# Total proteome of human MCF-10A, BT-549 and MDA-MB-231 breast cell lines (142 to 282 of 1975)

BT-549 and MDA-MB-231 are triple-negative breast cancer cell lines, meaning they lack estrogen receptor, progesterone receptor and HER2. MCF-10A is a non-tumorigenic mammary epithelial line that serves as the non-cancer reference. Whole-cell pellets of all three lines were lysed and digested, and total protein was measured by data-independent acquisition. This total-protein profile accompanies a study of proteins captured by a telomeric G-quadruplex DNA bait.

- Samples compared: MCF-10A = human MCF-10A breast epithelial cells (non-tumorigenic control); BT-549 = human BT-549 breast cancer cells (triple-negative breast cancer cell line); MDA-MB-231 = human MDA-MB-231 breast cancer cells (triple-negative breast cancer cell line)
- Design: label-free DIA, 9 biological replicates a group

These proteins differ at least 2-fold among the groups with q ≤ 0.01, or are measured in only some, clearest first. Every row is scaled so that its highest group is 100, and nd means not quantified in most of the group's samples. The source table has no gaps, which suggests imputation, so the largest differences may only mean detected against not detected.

- CAMK4	MCF-10A = 4, BT-549 = 100, MDA-MB-231 = 3
- DGKA	MCF-10A = 100, BT-549 = 3, MDA-MB-231 = 3
- TES	MCF-10A = 69, BT-549 = 3, MDA-MB-231 = 100
- GBP1	MCF-10A = 4, BT-549 = 100, MDA-MB-231 = 94
- FHL1	MCF-10A = 6, BT-549 = 100, MDA-MB-231 = 8
- GLB1	MCF-10A = 100, BT-549 = 3, MDA-MB-231 = 91
- HMGA1	MCF-10A = 8, BT-549 = 10, MDA-MB-231 = 100
- COL3A1	MCF-10A = 4, BT-549 = 100, MDA-MB-231 = 3
- SPATS2L	MCF-10A = 6, BT-549 = 15, MDA-MB-231 = 100
- PLBD2	MCF-10A = 100, BT-549 = 2, MDA-MB-231 = 27
- MCAM	MCF-10A = 4, BT-549 = 94, MDA-MB-231 = 100
- LOXL2	MCF-10A = 3, BT-549 = 100, MDA-MB-231 = 10
- COL5A2	MCF-10A = 3, BT-549 = 100, MDA-MB-231 = 2
- FKBP11	MCF-10A = 3, BT-549 = 100, MDA-MB-231 = 2
- NAMPT	MCF-10A = 14, BT-549 = 100, MDA-MB-231 = 33
- STAM	MCF-10A = 5, BT-549 = 100, MDA-MB-231 = 94
- RIGI	MCF-10A = 3, BT-549 = 61, MDA-MB-231 = 100
- KYNU	MCF-10A = 100, BT-549 = 21, MDA-MB-231 = 3
- VSNL1	MCF-10A = 100, BT-549 = 3, MDA-MB-231 = 3
- TNS4	MCF-10A = 100, BT-549 = 3, MDA-MB-231 = 3
- SARG	MCF-10A = 100, BT-549 = 3, MDA-MB-231 = 3
- FTH1	MCF-10A = 100, BT-549 = 39, MDA-MB-231 = 13
- TMEM70	MCF-10A = 91, BT-549 = 100, MDA-MB-231 = 2
- AACS	MCF-10A = 89, BT-549 = 3, MDA-MB-231 = 100
- GRN	MCF-10A = 100, BT-549 = 7, MDA-MB-231 = 69
- ITGA2	MCF-10A = 39, BT-549 = 3, MDA-MB-231 = 100
- HADHB	MCF-10A = 100, BT-549 = 17, MDA-MB-231 = 13
- UCHL1	MCF-10A = 28, BT-549 = 100, MDA-MB-231 = 2
- SUCLG2	MCF-10A = 100, BT-549 = 11, MDA-MB-231 = 23
- PDCD4	MCF-10A = 100, BT-549 = 5, MDA-MB-231 = 8
- NIPSNAP2	MCF-10A = 100, BT-549 = 53, MDA-MB-231 = <1
- LRBA	MCF-10A = 100, BT-549 = 2, MDA-MB-231 = 54
- NNMT	MCF-10A = 100, BT-549 = 91, MDA-MB-231 = 14
- GSTM1	MCF-10A = 2, BT-549 = 4, MDA-MB-231 = 100
- CD74	MCF-10A = 5, BT-549 = 3, MDA-MB-231 = 100
- SERPINB1	MCF-10A = 18, BT-549 = 3, MDA-MB-231 = 100
- COL17A1	MCF-10A = 100, BT-549 = 2, MDA-MB-231 = 4
- SLC2A1	MCF-10A = 16, BT-549 = 5, MDA-MB-231 = 100
- PFN2	MCF-10A = 49, BT-549 = 100, MDA-MB-231 = 8
- CD55	MCF-10A = 16, BT-549 = 2, MDA-MB-231 = 100
- MDK	MCF-10A = 4, BT-549 = 100, MDA-MB-231 = 5
- ACSL1	MCF-10A = 100, BT-549 = 7, MDA-MB-231 = 12
- COL12A1	MCF-10A = <1, BT-549 = 100, MDA-MB-231 = 2
- MX1	MCF-10A = 4, BT-549 = 100, MDA-MB-231 = 3
- RAB11FIP1	MCF-10A = 25, BT-549 = 2, MDA-MB-231 = 100
- SMARCE1	MCF-10A = 100, BT-549 = 4, MDA-MB-231 = 60
- EPPK1	MCF-10A = 100, BT-549 = 3, MDA-MB-231 = 4
- NIBAN1	MCF-10A = 6, BT-549 = 84, MDA-MB-231 = 100
- KIF11	MCF-10A = 3, BT-549 = 88, MDA-MB-231 = 100
- AFAP1L2	MCF-10A = 1, BT-549 = <1, MDA-MB-231 = 100
- DHRS7	MCF-10A = 100, BT-549 = 1, MDA-MB-231 = 18
- CCN2	MCF-10A = 4, BT-549 = 100, MDA-MB-231 = 26
- SH3KBP1	MCF-10A = 17, BT-549 = 2, MDA-MB-231 = 100
- CPPED1	MCF-10A = 6, BT-549 = 5, MDA-MB-231 = 100
- MMAB	MCF-10A = 100, BT-549 = 26, MDA-MB-231 = 4
- AK3	MCF-10A = 100, BT-549 = 28, MDA-MB-231 = 12
- IARS2	MCF-10A = 100, BT-549 = 14, MDA-MB-231 = 24
- LTA4H	MCF-10A = 100, BT-549 = 13, MDA-MB-231 = 60
- PCCB	MCF-10A = 100, BT-549 = 9, MDA-MB-231 = 3
- CTSZ	MCF-10A = 100, BT-549 = 13, MDA-MB-231 = 67
- NDUFA12	MCF-10A = 100, BT-549 = 28, MDA-MB-231 = 3
- KANK2	MCF-10A = <1, BT-549 = 100, MDA-MB-231 = 25
- HADHA	MCF-10A = 100, BT-549 = 22, MDA-MB-231 = 18
- PSMB10	MCF-10A = 2, BT-549 = 1, MDA-MB-231 = 100
- SNX18	MCF-10A = 4, BT-549 = 100, MDA-MB-231 = 24
- LOX	MCF-10A = 3, BT-549 = 100, MDA-MB-231 = 6
- NDUFV3	MCF-10A = 100, BT-549 = 5, MDA-MB-231 = 3
- SERPINB9	MCF-10A = 2, BT-549 = 2, MDA-MB-231 = 100
- ALDH6A1	MCF-10A = 100, BT-549 = 4, MDA-MB-231 = 83
- GLG1	MCF-10A = 100, BT-549 = 45, MDA-MB-231 = 13
- FMNL1	MCF-10A = 6, BT-549 = 4, MDA-MB-231 = 100
- PLOD1	MCF-10A = 16, BT-549 = 100, MDA-MB-231 = 15
- PALM	MCF-10A = 8, BT-549 = 100, MDA-MB-231 = 4
- MYADM	MCF-10A = 5, BT-549 = 56, MDA-MB-231 = 100
- ETHE1	MCF-10A = 100, BT-549 = 3, MDA-MB-231 = 9
- MOSPD1	MCF-10A = 2, BT-549 = 100, MDA-MB-231 = 2
- TRAP1	MCF-10A = 100, BT-549 = 45, MDA-MB-231 = 17
- TP53I3	MCF-10A = 100, BT-549 = 2, MDA-MB-231 = 2
- STXBP2	MCF-10A = 28, BT-549 = 5, MDA-MB-231 = 100
- HLA-A	MCF-10A = 24, BT-549 = 11, MDA-MB-231 = 100
- COQ9	MCF-10A = 100, BT-549 = 6, MDA-MB-231 = 2
- NELFA	MCF-10A = 6, BT-549 = 84, MDA-MB-231 = 100
- ADGRE5	MCF-10A = 6, BT-549 = 3, MDA-MB-231 = 100
- APOOL	MCF-10A = 100, BT-549 = 4, MDA-MB-231 = 3
- STOM	MCF-10A = 100, BT-549 = 33, MDA-MB-231 = 1
- PTGR3	MCF-10A = 100, BT-549 = 29, MDA-MB-231 = 4
- S100A6	MCF-10A = 76, BT-549 = 16, MDA-MB-231 = 100
- ERF	MCF-10A = 6, BT-549 = 100, MDA-MB-231 = 3
- SERPINH1	MCF-10A = 20, BT-549 = 100, MDA-MB-231 = 16
- CTNNB1	MCF-10A = 84, BT-549 = 100, MDA-MB-231 = 16
- PDIA5	MCF-10A = 46, BT-549 = 100, MDA-MB-231 = 3
- JAK1	MCF-10A = 5, BT-549 = 100, MDA-MB-231 = 39
- ADSS2	MCF-10A = 100, BT-549 = 14, MDA-MB-231 = 68
- TMEM59	MCF-10A = 6, BT-549 = 39, MDA-MB-231 = 100
- NDUFS6	MCF-10A = 100, BT-549 = 37, MDA-MB-231 = 11
- ATP5PO	MCF-10A = 100, BT-549 = 30, MDA-MB-231 = 19
- GUK1	MCF-10A = 100, BT-549 = 20, MDA-MB-231 = 8
- ACADSB	MCF-10A = 100, BT-549 = 1, MDA-MB-231 = 22
- ETFA	MCF-10A = 100, BT-549 = 28, MDA-MB-231 = 18
- ATP5F1B	MCF-10A = 100, BT-549 = 30, MDA-MB-231 = 20
- GALE	MCF-10A = 74, BT-549 = 3, MDA-MB-231 = 100
- PLOD2	MCF-10A = 100, BT-549 = 57, MDA-MB-231 = 13
- P4HA2	MCF-10A = 34, BT-549 = 100, MDA-MB-231 = 12
- CLTC	MCF-10A = 67, BT-549 = 21, MDA-MB-231 = 100
- STXBP1	MCF-10A = 5, BT-549 = 57, MDA-MB-231 = 100
- ACAA2	MCF-10A = 100, BT-549 = 27, MDA-MB-231 = 12
- CA4	MCF-10A = 11, BT-549 = 100, MDA-MB-231 = 4
- HYI	MCF-10A = 6, BT-549 = 4, MDA-MB-231 = 100
- CLTA	MCF-10A = 18, BT-549 = 16, MDA-MB-231 = 100
- ATP5F1A	MCF-10A = 100, BT-549 = 32, MDA-MB-231 = 21
- FLNB	MCF-10A = 57, BT-549 = 21, MDA-MB-231 = 100
- FH	MCF-10A = 100, BT-549 = 21, MDA-MB-231 = 20
- THUMPD3	MCF-10A = 5, BT-549 = 100, MDA-MB-231 = 44
- LASP1	MCF-10A = 20, BT-549 = 20, MDA-MB-231 = 100
- FDXR	MCF-10A = 100, BT-549 = 2, MDA-MB-231 = 2
- SGTB	MCF-10A = 5, BT-549 = 100, MDA-MB-231 = 3
- GLUD1	MCF-10A = 100, BT-549 = 22, MDA-MB-231 = 27
- INA	MCF-10A = 2, BT-549 = 100, MDA-MB-231 = 1
- NCAM1	MCF-10A = 4, BT-549 = 100, MDA-MB-231 = 5
- ADAM9	MCF-10A = 13, BT-549 = 100, MDA-MB-231 = 32
- SUCLA2	MCF-10A = 100, BT-549 = 26, MDA-MB-231 = 17
- GLUL	MCF-10A = 100, BT-549 = 3, MDA-MB-231 = 3
- ATP5PB	MCF-10A = 100, BT-549 = 27, MDA-MB-231 = 15
- AFAP1	MCF-10A = 6, BT-549 = 48, MDA-MB-231 = 100
- FBLN2	MCF-10A = 6, BT-549 = 100, MDA-MB-231 = 6
- ANK1	MCF-10A = 7, BT-549 = 100, MDA-MB-231 = 5
- CASP1	MCF-10A = 100, BT-549 = 5, MDA-MB-231 = 4
- PBK	MCF-10A = 2, BT-549 = 100, MDA-MB-231 = 25
- SEC14L2	MCF-10A = 100, BT-549 = 8, MDA-MB-231 = 1
- AK2	MCF-10A = 100, BT-549 = 58, MDA-MB-231 = 18
- CRYBG1	MCF-10A = 100, BT-549 = 3, MDA-MB-231 = 14
- ITGA3	MCF-10A = 52, BT-549 = 18, MDA-MB-231 = 100
- ALCAM	MCF-10A = 15, BT-549 = 100, MDA-MB-231 = 39
- ETFB	MCF-10A = 100, BT-549 = 32, MDA-MB-231 = 19
- DDAH1	MCF-10A = 10, BT-549 = 45, MDA-MB-231 = 100
- CKB	MCF-10A = 7, BT-549 = 100, MDA-MB-231 = 84
- ERBIN	MCF-10A = 4, BT-549 = 100, MDA-MB-231 = 63
- CDH2	MCF-10A = 6, BT-549 = 100, MDA-MB-231 = 5
- FGF2	MCF-10A = 7, BT-549 = 100, MDA-MB-231 = 3
- IFI16	MCF-10A = 100, BT-549 = 17, MDA-MB-231 = 62
- PAPSS2	MCF-10A = 2, BT-549 = 19, MDA-MB-231 = 100